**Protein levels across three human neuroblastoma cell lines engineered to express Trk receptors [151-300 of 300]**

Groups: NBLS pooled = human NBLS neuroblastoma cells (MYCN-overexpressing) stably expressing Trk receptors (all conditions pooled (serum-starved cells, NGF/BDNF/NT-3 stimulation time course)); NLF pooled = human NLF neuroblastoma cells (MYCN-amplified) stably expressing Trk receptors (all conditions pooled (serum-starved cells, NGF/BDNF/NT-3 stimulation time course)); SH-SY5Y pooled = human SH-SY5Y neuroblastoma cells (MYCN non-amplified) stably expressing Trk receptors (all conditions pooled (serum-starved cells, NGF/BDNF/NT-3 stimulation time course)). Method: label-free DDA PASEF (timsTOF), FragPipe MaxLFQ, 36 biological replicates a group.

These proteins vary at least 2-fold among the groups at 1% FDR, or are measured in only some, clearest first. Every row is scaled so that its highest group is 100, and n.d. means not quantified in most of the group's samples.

{"Gene name": "CLIC4", "Protein": "Chloride intracellular channel protein 4", "NBLS pooled": 46, "NLF pooled": 80, "SH-SY5Y pooled": 100}
{"Gene name": "CD276", "Protein": "CD276 antigen", "NBLS pooled": 100, "NLF pooled": 47, "SH-SY5Y pooled": 43}
{"Gene name": "CCDC97", "Protein": "Coiled-coil domain-containing protein 97", "NBLS pooled": 86, "NLF pooled": 49, "SH-SY5Y pooled": 100}
{"Gene name": "SLC25A11", "Protein": "Mitochondrial 2-oxoglutarate/malate carrier protein", "NBLS pooled": 100, "NLF pooled": 45, "SH-SY5Y pooled": 62}
{"Gene name": "NT5DC2", "Protein": "5'-nucleotidase domain-containing protein 2", "NBLS pooled": 53, "NLF pooled": 48, "SH-SY5Y pooled": 100}
{"Gene name": "SKIC3", "Protein": "Superkiller complex protein 3", "NBLS pooled": 100, "NLF pooled": 88, "SH-SY5Y pooled": 37}
{"Gene name": "C2CD2", "Protein": "C2 domain-containing protein 2", "NBLS pooled": 41, "NLF pooled": "n.d.", "SH-SY5Y pooled": 100}
{"Gene name": "ZMYM2", "Protein": "Zinc finger MYM-type protein 2", "NBLS pooled": 100, "NLF pooled": 50, "SH-SY5Y pooled": 74}
{"Gene name": "ACTR2", "Protein": "Actin-related protein 2", "NBLS pooled": 49, "NLF pooled": 61, "SH-SY5Y pooled": 100}
{"Gene name": "FDX1", "Protein": "Adrenodoxin, mitochondrial", "NBLS pooled": 45, "NLF pooled": 77, "SH-SY5Y pooled": 100}
{"Gene name": "PIP4K2C", "Protein": "Phosphatidylinositol 5-phosphate 4-kinase type-2 gamma", "NBLS pooled": 45, "NLF pooled": 68, "SH-SY5Y pooled": 100}
{"Gene name": "AKAP13", "Protein": "A-kinase anchor protein 13", "NBLS pooled": 100, "NLF pooled": 48, "SH-SY5Y pooled": 74}
{"Gene name": "H2BC21", "Protein": "Histone H2B type 2-E", "NBLS pooled": 24, "NLF pooled": 23, "SH-SY5Y pooled": 100}
{"Gene name": "PEX14", "Protein": "Peroxisomal membrane protein PEX14", "NBLS pooled": 48, "NLF pooled": 55, "SH-SY5Y pooled": 100}
{"Gene name": "SLC25A3", "Protein": "Solute carrier family 25 member 3", "NBLS pooled": 60, "NLF pooled": 42, "SH-SY5Y pooled": 100}
{"Gene name": "CHCHD6", "Protein": "MICOS complex subunit MIC25", "NBLS pooled": 100, "NLF pooled": 49, "SH-SY5Y pooled": 46}
{"Gene name": "YME1L1", "Protein": "ATP-dependent zinc metalloprotease YME1L1", "NBLS pooled": 100, "NLF pooled": 41, "SH-SY5Y pooled": 38}
{"Gene name": "GBE1", "Protein": "1,4-alpha-glucan-branching enzyme", "NBLS pooled": 83, "NLF pooled": 100, "SH-SY5Y pooled": 46}
{"Gene name": "UNC5C", "Protein": "Netrin receptor UNC5C", "NBLS pooled": 61, "NLF pooled": 100, "SH-SY5Y pooled": 49}
{"Gene name": "ELOVL5", "Protein": "Very long chain fatty acid elongase 5", "NBLS pooled": 66, "NLF pooled": 49, "SH-SY5Y pooled": 100}
{"Gene name": "SEMG1", "Protein": "Semenogelin-1", "NBLS pooled": 100, "NLF pooled": 47, "SH-SY5Y pooled": "n.d."}
{"Gene name": "TMED10", "Protein": "Transmembrane emp24 domain-containing protein 10", "NBLS pooled": 57, "NLF pooled": 44, "SH-SY5Y pooled": 100}
{"Gene name": "MTPAP", "Protein": "Poly(A) RNA polymerase, mitochondrial", "NBLS pooled": 100, "NLF pooled": 90, "SH-SY5Y pooled": 50}
{"Gene name": "TXNDC17", "Protein": "Thioredoxin domain-containing protein 17", "NBLS pooled": 48, "NLF pooled": 80, "SH-SY5Y pooled": 100}
{"Gene name": "H1-4", "Protein": "Histone H1.4", "NBLS pooled": 100, "NLF pooled": 29, "SH-SY5Y pooled": 32}
{"Gene name": "FIS1", "Protein": "Mitochondrial fission 1 protein", "NBLS pooled": 40, "NLF pooled": 91, "SH-SY5Y pooled": 100}
{"Gene name": "DOCK4", "Protein": "Dedicator of cytokinesis protein 4", "NBLS pooled": 60, "NLF pooled": 45, "SH-SY5Y pooled": 100}
{"Gene name": "COA7", "Protein": "Cytochrome c oxidase assembly factor 7", "NBLS pooled": 100, "NLF pooled": 70, "SH-SY5Y pooled": 44}
{"Gene name": "LARP4B", "Protein": "La-related protein 4B", "NBLS pooled": 66, "NLF pooled": 100, "SH-SY5Y pooled": 49}
{"Gene name": "KRI1", "Protein": "Protein KRI1 homolog", "NBLS pooled": 100, "NLF pooled": 72, "SH-SY5Y pooled": 45}
{"Gene name": "GTSF1", "Protein": "Gametocyte-specific factor 1", "NBLS pooled": 47, "NLF pooled": 100, "SH-SY5Y pooled": "n.d."}
{"Gene name": "CYB5B", "Protein": "Cytochrome b5 type B", "NBLS pooled": 100, "NLF pooled": 91, "SH-SY5Y pooled": 48}
{"Gene name": "INTS9", "Protein": "Integrator complex subunit 9", "NBLS pooled": 43, "NLF pooled": 100, "SH-SY5Y pooled": 43}
{"Gene name": "IREB2", "Protein": "Iron-responsive element-binding protein 2", "NBLS pooled": "n.d.", "NLF pooled": 100, "SH-SY5Y pooled": 44}
{"Gene name": "ALG5", "Protein": "Dolichyl-phosphate beta-glucosyltransferase", "NBLS pooled": 100, "NLF pooled": 56, "SH-SY5Y pooled": 43}
{"Gene name": "MARK3", "Protein": "MAP/microtubule affinity-regulating kinase 3", "NBLS pooled": 100, "NLF pooled": 57, "SH-SY5Y pooled": 43}
{"Gene name": "PCIF1", "Protein": "mRNA (2'-O-methyladenosine-N(6)-)-methyltransferase", "NBLS pooled": 100, "NLF pooled": 46, "SH-SY5Y pooled": 71}
{"Gene name": "YKT6", "Protein": "Synaptobrevin homolog YKT6", "NBLS pooled": 49, "NLF pooled": 76, "SH-SY5Y pooled": 100}
{"Gene name": "CNTFR", "Protein": "Ciliary neurotrophic factor receptor subunit alpha", "NBLS pooled": 100, "NLF pooled": 49, "SH-SY5Y pooled": 78}
{"Gene name": "AP3B2", "Protein": "AP-3 complex subunit beta-2", "NBLS pooled": 100, "NLF pooled": "n.d.", "SH-SY5Y pooled": 49}
{"Gene name": "HOOK1", "Protein": "Protein Hook homolog 1", "NBLS pooled": 100, "NLF pooled": "n.d.", "SH-SY5Y pooled": 38}
{"Gene name": "GATA2", "Protein": "Endothelial transcription factor GATA-2", "NBLS pooled": 70, "NLF pooled": 42, "SH-SY5Y pooled": 100}
{"Gene name": "MSI1", "Protein": "RNA-binding protein Musashi homolog 1", "NBLS pooled": 50, "NLF pooled": 76, "SH-SY5Y pooled": 100}
{"Gene name": "KDSR", "Protein": "3-ketodihydrosphingosine reductase", "NBLS pooled": 100, "NLF pooled": 53, "SH-SY5Y pooled": 44}
{"Gene name": "NUDCD3", "Protein": "NudC domain-containing protein 3", "NBLS pooled": 49, "NLF pooled": 100, "SH-SY5Y pooled": 65}
{"Gene name": "HIBADH", "Protein": "3-hydroxyisobutyrate dehydrogenase, mitochondrial", "NBLS pooled": 42, "NLF pooled": 100, "SH-SY5Y pooled": 99}
{"Gene name": "GTPBP1", "Protein": "GTP-binding protein 1", "NBLS pooled": 100, "NLF pooled": 49, "SH-SY5Y pooled": 50}
{"Gene name": "NUTF2", "Protein": "Nuclear transport factor 2", "NBLS pooled": 39, "NLF pooled": 38, "SH-SY5Y pooled": 100}
{"Gene name": "MGST3", "Protein": "Glutathione S-transferase 3, mitochondrial", "NBLS pooled": 68, "NLF pooled": 45, "SH-SY5Y pooled": 100}
{"Gene name": "SNRPD3", "Protein": "Small nuclear ribonucleoprotein Sm D3", "NBLS pooled": 100, "NLF pooled": 54, "SH-SY5Y pooled": 48}
{"Gene name": "NDUFA13", "Protein": "NADH dehydrogenase [ubiquinone] 1 alpha subcomplex subunit 13", "NBLS pooled": 100, "NLF pooled": 49, "SH-SY5Y pooled": 71}
{"Gene name": "TAOK1", "Protein": "Serine/threonine-protein kinase TAO1", "NBLS pooled": 100, "NLF pooled": 47, "SH-SY5Y pooled": 49}
{"Gene name": "RBM3", "Protein": "RNA-binding protein 3", "NBLS pooled": 50, "NLF pooled": 79, "SH-SY5Y pooled": 100}
{"Gene name": "S100A6", "Protein": "Protein S100-A6", "NBLS pooled": 100, "NLF pooled": "n.d.", "SH-SY5Y pooled": 36}
{"Gene name": "CTDSPL2", "Protein": "CTD small phosphatase-like protein 2", "NBLS pooled": 100, "NLF pooled": 66, "SH-SY5Y pooled": 48}
{"Gene name": "WDR76", "Protein": "WD repeat-containing protein 76", "NBLS pooled": 100, "NLF pooled": 28, "SH-SY5Y pooled": "n.d."}
{"Gene name": "SRC", "Protein": "Proto-oncogene tyrosine-protein kinase Src", "NBLS pooled": 100, "NLF pooled": 43, "SH-SY5Y pooled": 78}
{"Gene name": "TBC1D15", "Protein": "TBC1 domain family member 15", "NBLS pooled": 100, "NLF pooled": 93, "SH-SY5Y pooled": 47}
{"Gene name": "NDUFAF4", "Protein": "NADH dehydrogenase [ubiquinone] 1 alpha subcomplex assembly factor 4", "NBLS pooled": 100, "NLF pooled": 82, "SH-SY5Y pooled": 48}
{"Gene name": "TARBP2", "Protein": "RISC-loading complex subunit TARBP2", "NBLS pooled": 100, "NLF pooled": 54, "SH-SY5Y pooled": 29}
{"Gene name": "NSA2", "Protein": "Ribosome biogenesis protein NSA2 homolog", "NBLS pooled": 53, "NLF pooled": 100, "SH-SY5Y pooled": 49}
{"Gene name": "KIF23", "Protein": "Kinesin-like protein KIF23", "NBLS pooled": 100, "NLF pooled": 63, "SH-SY5Y pooled": 47}
{"Gene name": "AKAP12", "Protein": "A-kinase anchor protein 12", "NBLS pooled": 100, "NLF pooled": 91, "SH-SY5Y pooled": 48}
{"Gene name": "GPATCH8", "Protein": "G patch domain-containing protein 8", "NBLS pooled": 100, "NLF pooled": 61, "SH-SY5Y pooled": 37}
{"Gene name": "IRF2BP1", "Protein": "Interferon regulatory factor 2-binding protein 1", "NBLS pooled": 100, "NLF pooled": 33, "SH-SY5Y pooled": 50}
{"Gene name": "PDIA5", "Protein": "Protein disulfide-isomerase A5", "NBLS pooled": 77, "NLF pooled": 100, "SH-SY5Y pooled": 41}
{"Gene name": "RAB11B", "Protein": "Ras-related protein Rab-11B", "NBLS pooled": 42, "NLF pooled": 52, "SH-SY5Y pooled": 100}
{"Gene name": "GLRX", "Protein": "Glutaredoxin-1", "NBLS pooled": 100, "NLF pooled": 50, "SH-SY5Y pooled": "n.d."}
{"Gene name": "ADAM10", "Protein": "Disintegrin and metalloproteinase domain-containing protein 10", "NBLS pooled": 100, "NLF pooled": "n.d.", "SH-SY5Y pooled": 45}
{"Gene name": "SAMD4B", "Protein": "Protein Smaug homolog 2", "NBLS pooled": 100, "NLF pooled": 82, "SH-SY5Y pooled": 49}
{"Gene name": "RPL21", "Protein": "Large ribosomal subunit protein eL21", "NBLS pooled": 45, "NLF pooled": 66, "SH-SY5Y pooled": 100}
{"Gene name": "PBX1", "Protein": "Pre-B-cell leukemia transcription factor 1", "NBLS pooled": 87, "NLF pooled": 100, "SH-SY5Y pooled": 35}
{"Gene name": "PHF21A", "Protein": "PHD finger protein 21A", "NBLS pooled": 100, "NLF pooled": "n.d.", "SH-SY5Y pooled": 42}
{"Gene name": "ELL3", "Protein": "RNA polymerase II elongation factor ELL3", "NBLS pooled": 100, "NLF pooled": 94, "SH-SY5Y pooled": 50}
{"Gene name": "DYNLT1", "Protein": "Dynein light chain Tctex-type 1", "NBLS pooled": 48, "NLF pooled": 63, "SH-SY5Y pooled": 100}
{"Gene name": "MRPL24", "Protein": "Large ribosomal subunit protein uL24m", "NBLS pooled": 100, "NLF pooled": 30, "SH-SY5Y pooled": 31}
{"Gene name": "FEM1B", "Protein": "Protein fem-1 homolog B", "NBLS pooled": 100, "NLF pooled": 63, "SH-SY5Y pooled": 49}
{"Gene name": "TUBB4B", "Protein": "Tubulin beta-4B chain", "NBLS pooled": 42, "NLF pooled": 44, "SH-SY5Y pooled": 100}
{"Gene name": "CEP131", "Protein": "Centrosomal protein of 131 kDa", "NBLS pooled": "n.d.", "NLF pooled": 100, "SH-SY5Y pooled": 45}
{"Gene name": "ZNF428", "Protein": "Zinc finger protein 428", "NBLS pooled": 40, "NLF pooled": 52, "SH-SY5Y pooled": 100}
{"Gene name": "PCNA", "Protein": "Proliferating cell nuclear antigen", "NBLS pooled": 46, "NLF pooled": 73, "SH-SY5Y pooled": 100}
{"Gene name": "BRD2", "Protein": "Bromodomain-containing protein 2", "NBLS pooled": 100, "NLF pooled": 81, "SH-SY5Y pooled": 50}
{"Gene name": "MTCL3", "Protein": "Microtubule cross-linking factor 3", "NBLS pooled": 100, "NLF pooled": "n.d.", "SH-SY5Y pooled": 47}
{"Gene name": "NME2P1", "Protein": "Putative nucleoside diphosphate kinase", "NBLS pooled": 46, "NLF pooled": 52, "SH-SY5Y pooled": 100}
{"Gene name": "RFXAP", "Protein": "Regulatory factor X-associated protein", "NBLS pooled": 100, "NLF pooled": "n.d.", "SH-SY5Y pooled": 48}
{"Gene name": "BAZ2A", "Protein": "Bromodomain adjacent to zinc finger domain protein 2A", "NBLS pooled": 100, "NLF pooled": 49, "SH-SY5Y pooled": 52}
{"Gene name": "TUBB4A", "Protein": "Tubulin beta-4A chain", "NBLS pooled": 17, "NLF pooled": 77, "SH-SY5Y pooled": 100}
{"Gene name": "DERL1", "Protein": "Derlin-1", "NBLS pooled": 46, "NLF pooled": 100, "SH-SY5Y pooled": 70}
{"Gene name": "LRRC41", "Protein": "Leucine-rich repeat-containing protein 41", "NBLS pooled": 100, "NLF pooled": 59, "SH-SY5Y pooled": 46}
{"Gene name": "SRSF1", "Protein": "Serine/arginine-rich splicing factor 1", "NBLS pooled": 49, "NLF pooled": 55, "SH-SY5Y pooled": 100}
{"Gene name": "KIF3A", "Protein": "Kinesin-like protein KIF3A", "NBLS pooled": 100, "NLF pooled": 46, "SH-SY5Y pooled": 47}
{"Gene name": "DPP7", "Protein": "Dipeptidyl peptidase 2", "NBLS pooled": 100, "NLF pooled": "n.d.", "SH-SY5Y pooled": 46}
{"Gene name": "SEPTIN10", "Protein": "Septin-10", "NBLS pooled": "n.d.", "NLF pooled": 100, "SH-SY5Y pooled": 36}
{"Gene name": "FBXW9", "Protein": "F-box/WD repeat-containing protein 9", "NBLS pooled": 81, "NLF pooled": 100, "SH-SY5Y pooled": 49}
{"Gene name": "MSTO1", "Protein": "Protein misato homolog 1", "NBLS pooled": 30, "NLF pooled": "n.d.", "SH-SY5Y pooled": 100}
{"Gene name": "ZNF512", "Protein": "Zinc finger protein 512", "NBLS pooled": 100, "NLF pooled": "n.d.", "SH-SY5Y pooled": 50}
{"Gene name": "SSU72", "Protein": "RNA polymerase II subunit A C-terminal domain phosphatase SSU72", "NBLS pooled": 100, "NLF pooled": 46, "SH-SY5Y pooled": 89}
{"Gene name": "ANKHD1", "Protein": "Ankyrin repeat and KH domain-containing protein 1", "NBLS pooled": 100, "NLF pooled": 97, "SH-SY5Y pooled": 32}
{"Gene name": "MYL12B", "Protein": "Myosin regulatory light chain 12B", "NBLS pooled": 43, "NLF pooled": 46, "SH-SY5Y pooled": 100}
{"Gene name": "PPP6R1", "Protein": "Serine/threonine-protein phosphatase 6 regulatory subunit 1", "NBLS pooled": 100, "NLF pooled": 86, "SH-SY5Y pooled": 49}
{"Gene name": "GSTP1", "Protein": "Glutathione S-transferase P", "NBLS pooled": "n.d.", "NLF pooled": 42, "SH-SY5Y pooled": 100}
{"Gene name": "KPNA2", "Protein": "Importin subunit alpha-1", "NBLS pooled": 42, "NLF pooled": 56, "SH-SY5Y pooled": 100}
{"Gene name": "NBEA", "Protein": "Neurobeachin", "NBLS pooled": 100, "NLF pooled": "n.d.", "SH-SY5Y pooled": 43}
{"Gene name": "ACTG1", "Protein": "Actin, cytoplasmic 2", "NBLS pooled": 45, "NLF pooled": 100, "SH-SY5Y pooled": 98}
{"Gene name": "EPC1", "Protein": "Enhancer of polycomb homolog 1", "NBLS pooled": 100, "NLF pooled": 47, "SH-SY5Y pooled": 43}
{"Gene name": "ARFGAP3", "Protein": "ADP-ribosylation factor GTPase-activating protein 3", "NBLS pooled": 100, "NLF pooled": "n.d.", "SH-SY5Y pooled": 48}
{"Gene name": "EMC2", "Protein": "ER membrane protein complex subunit 2", "NBLS pooled": 49, "NLF pooled": 63, "SH-SY5Y pooled": 100}
{"Gene name": "MPDU1", "Protein": "Mannose-P-dolichol utilization defect 1 protein", "NBLS pooled": 47, "NLF pooled": 54, "SH-SY5Y pooled": 100}
{"Gene name": "GOT2", "Protein": "Aspartate aminotransferase, mitochondrial", "NBLS pooled": 100, "NLF pooled": 49, "SH-SY5Y pooled": 90}
{"Gene name": "PXN", "Protein": "Paxillin", "NBLS pooled": 89, "NLF pooled": 100, "SH-SY5Y pooled": 38}
{"Gene name": "PPFIA1", "Protein": "Liprin-alpha-1", "NBLS pooled": 100, "NLF pooled": "n.d.", "SH-SY5Y pooled": 42}
{"Gene name": "TMCO1", "Protein": "Calcium load-activated calcium channel", "NBLS pooled": "n.d.", "NLF pooled": 50, "SH-SY5Y pooled": 100}
{"Gene name": "TMED2", "Protein": "Transmembrane emp24 domain-containing protein 2", "NBLS pooled": 59, "NLF pooled": 48, "SH-SY5Y pooled": 100}
{"Gene name": "MIF", "Protein": "Macrophage migration inhibitory factor", "NBLS pooled": 89, "NLF pooled": 38, "SH-SY5Y pooled": 100}
{"Gene name": "GCC2", "Protein": "GRIP and coiled-coil domain-containing protein 2", "NBLS pooled": 100, "NLF pooled": 33, "SH-SY5Y pooled": 45}
{"Gene name": "SLC4A1AP", "Protein": "Kanadaptin", "NBLS pooled": 100, "NLF pooled": 55, "SH-SY5Y pooled": 41}
{"Gene name": "ITSN1", "Protein": "Intersectin-1", "NBLS pooled": 100, "NLF pooled": "n.d.", "SH-SY5Y pooled": 46}
{"Gene name": "MACROH2A1", "Protein": "Core histone macro-H2A.1", "NBLS pooled": 91, "NLF pooled": 49, "SH-SY5Y pooled": 100}
{"Gene name": "MOG", "Protein": "Myelin-oligodendrocyte glycoprotein", "NBLS pooled": "n.d.", "NLF pooled": 100, "SH-SY5Y pooled": 42}
{"Gene name": "ATF7IP2", "Protein": "Activating transcription factor 7-interacting protein 2", "NBLS pooled": 100, "NLF pooled": 83, "SH-SY5Y pooled": 44}
{"Gene name": "H3C15", "Protein": "Histone H3.2", "NBLS pooled": 100, "NLF pooled": "n.d.", "SH-SY5Y pooled": 39}
{"Gene name": "NUF2", "Protein": "Kinetochore protein Nuf2", "NBLS pooled": 100, "NLF pooled": 43, "SH-SY5Y pooled": 83}
{"Gene name": "RPL39", "Protein": "Large ribosomal subunit protein eL39", "NBLS pooled": 79, "NLF pooled": 42, "SH-SY5Y pooled": 100}
{"Gene name": "CRTC2", "Protein": "CREB-regulated transcription coactivator 2", "NBLS pooled": 100, "NLF pooled": "n.d.", "SH-SY5Y pooled": 35}
{"Gene name": "PPP4R1", "Protein": "Serine/threonine-protein phosphatase 4 regulatory subunit 1", "NBLS pooled": "n.d.", "NLF pooled": 100, "SH-SY5Y pooled": 45}
{"Gene name": "MTMR9", "Protein": "Myotubularin-related protein 9", "NBLS pooled": 100, "NLF pooled": "n.d.", "SH-SY5Y pooled": 48}
{"Gene name": "TMA7", "Protein": "Translation machinery-associated protein 7", "NBLS pooled": 49, "NLF pooled": 66, "SH-SY5Y pooled": 100}
{"Gene name": "TCF12", "Protein": "Transcription factor 12", "NBLS pooled": 100, "NLF pooled": "n.d.", "SH-SY5Y pooled": 50}
{"Gene name": "NARF", "Protein": "Nuclear prelamin A recognition factor", "NBLS pooled": "n.d.", "NLF pooled": 100, "SH-SY5Y pooled": 48}
{"Gene name": "PTCD3", "Protein": "Small ribosomal subunit protein mS39", "NBLS pooled": 100, "NLF pooled": 45, "SH-SY5Y pooled": 72}
{"Gene name": "ZNF629", "Protein": "Zinc finger protein 629", "NBLS pooled": 100, "NLF pooled": 41, "SH-SY5Y pooled": 85}
{"Gene name": "INTS2", "Protein": "Integrator complex subunit 2", "NBLS pooled": 56, "NLF pooled": 100, "SH-SY5Y pooled": 26}
{"Gene name": "DUSP3", "Protein": "Dual specificity protein phosphatase 3", "NBLS pooled": 33, "NLF pooled": "n.d.", "SH-SY5Y pooled": 100}
{"Gene name": "SP100", "Protein": "Nuclear autoantigen Sp-100", "NBLS pooled": "n.d.", "NLF pooled": 48, "SH-SY5Y pooled": 100}
{"Gene name": "ZNF516", "Protein": "Zinc finger protein 516", "NBLS pooled": 100, "NLF pooled": "n.d.", "SH-SY5Y pooled": 45}
{"Gene name": "MUC16", "Protein": "Mucin-16", "NBLS pooled": 43, "NLF pooled": 100, "SH-SY5Y pooled": 63}
{"Gene name": "SRPK2", "Protein": "SRSF protein kinase 2", "NBLS pooled": "n.d.", "NLF pooled": 50, "SH-SY5Y pooled": 100}
{"Gene name": "EHBP1", "Protein": "EH domain-binding protein 1", "NBLS pooled": "n.d.", "NLF pooled": 100, "SH-SY5Y pooled": 48}
{"Gene name": "MRPL51", "Protein": "Large ribosomal subunit protein mL51", "NBLS pooled": 100, "NLF pooled": "n.d.", "SH-SY5Y pooled": 46}
{"Gene name": "GLCCI1", "Protein": "Glucocorticoid-induced transcript 1 protein", "NBLS pooled": 100, "NLF pooled": 48, "SH-SY5Y pooled": 62}
{"Gene name": "GNAI1", "Protein": "Guanine nucleotide-binding protein G(i) subunit alpha-1", "NBLS pooled": 100, "NLF pooled": 64, "SH-SY5Y pooled": 47}
{"Gene name": "SPAG5", "Protein": "Sperm-associated antigen 5", "NBLS pooled": 100, "NLF pooled": 79, "SH-SY5Y pooled": 38}
{"Gene name": "MMAB", "Protein": "Corrinoid adenosyltransferase MMAB", "NBLS pooled": 100, "NLF pooled": 74, "SH-SY5Y pooled": 43}
{"Gene name": "TENT4B", "Protein": "Terminal nucleotidyltransferase 4B", "NBLS pooled": 100, "NLF pooled": 46, "SH-SY5Y pooled": 37}
{"Gene name": "RSRC1", "Protein": "Serine/Arginine-related protein 53", "NBLS pooled": 69, "NLF pooled": 100, "SH-SY5Y pooled": 47}
{"Gene name": "COPS7A", "Protein": "COP9 signalosome complex subunit 7a", "NBLS pooled": 64, "NLF pooled": 100, "SH-SY5Y pooled": 48}
{"Gene name": "ACTBL2", "Protein": "Beta-actin-like protein 2", "NBLS pooled": 46, "NLF pooled": 100, "SH-SY5Y pooled": 88}
{"Gene name": "VPS4B", "Protein": "Vacuolar protein sorting-associated protein 4B", "NBLS pooled": 44, "NLF pooled": 100, "SH-SY5Y pooled": 42}
{"Gene name": "MT-ATP8", "Protein": "ATP synthase F(0) complex subunit 8", "NBLS pooled": 47, "NLF pooled": 77, "SH-SY5Y pooled": 100}
{"Gene name": "LAMA5", "Protein": "Laminin subunit alpha-5", "NBLS pooled": 100, "NLF pooled": "n.d.", "SH-SY5Y pooled": 48}